## Polar metabolites in mouse gastrocnemius muscle across six anesthesia and euthanasia methods

Adult male C57BL/6J mice were fasted for five hours and then either killed by cervical dislocation, carbon dioxide or isoflurane overdose, or kept alive under deep continuous isoflurane, ketamine or pentobarbital anesthesia while gastrocnemius muscle was removed. Tissue was taken within about three minutes and frozen in liquid nitrogen. When blood flow stops, muscle switches to anaerobic glycolysis and its energy stores begin to run down.

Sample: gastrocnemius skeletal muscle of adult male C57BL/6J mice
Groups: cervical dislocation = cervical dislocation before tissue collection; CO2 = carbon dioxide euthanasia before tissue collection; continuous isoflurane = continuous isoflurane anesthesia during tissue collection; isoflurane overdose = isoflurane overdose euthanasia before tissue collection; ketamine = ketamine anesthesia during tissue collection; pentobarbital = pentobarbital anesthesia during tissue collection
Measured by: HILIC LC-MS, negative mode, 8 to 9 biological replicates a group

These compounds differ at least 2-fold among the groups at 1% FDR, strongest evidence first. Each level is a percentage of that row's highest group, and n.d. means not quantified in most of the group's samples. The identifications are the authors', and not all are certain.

Succinic acid: cervical dislocation = 100, CO2 = 89, continuous isoflurane = 17, isoflurane overdose = 78, ketamine = 19, pentobarbital = 19; Glycerol 3-phosphate: cervical dislocation = 100, CO2 = 95, continuous isoflurane = 36, isoflurane overdose = 75, ketamine = 11, pentobarbital = 18; Hexose phosphate: cervical dislocation = 100, CO2 = 85, continuous isoflurane = 19, isoflurane overdose = 75, ketamine = 22, pentobarbital = 21; Lactic acid: cervical dislocation = 100, CO2 = 80, continuous isoflurane = 34, isoflurane overdose = 71, ketamine = 19, pentobarbital = 30; AMP: cervical dislocation = 55, CO2 = 91, continuous isoflurane = 38, isoflurane overdose = 100, ketamine = 45, pentobarbital = 47; Oleic acid: cervical dislocation = 46, CO2 = 65, continuous isoflurane = 59, isoflurane overdose = 100, ketamine = 71, pentobarbital = 33; 3-Phosphoglyceric acid: cervical dislocation = 60, CO2 = 100, continuous isoflurane = 70, isoflurane overdose = 93, ketamine = 41, pentobarbital = 59; 2-Oxoglutaric acid: cervical dislocation = 44, CO2 = 100, continuous isoflurane = 58, isoflurane overdose = 91, ketamine = 50, pentobarbital = 67.

Succinic acid, glycerol 3-phosphate, hexose phosphate and lactic acid are highest after cervical dislocation, carbon dioxide or isoflurane overdose, at roughly two to nine times the levels in the three anesthetized groups. This is consistent with a few minutes of ischemia, which drives glycolysis and succinate accumulation before the tissue is frozen.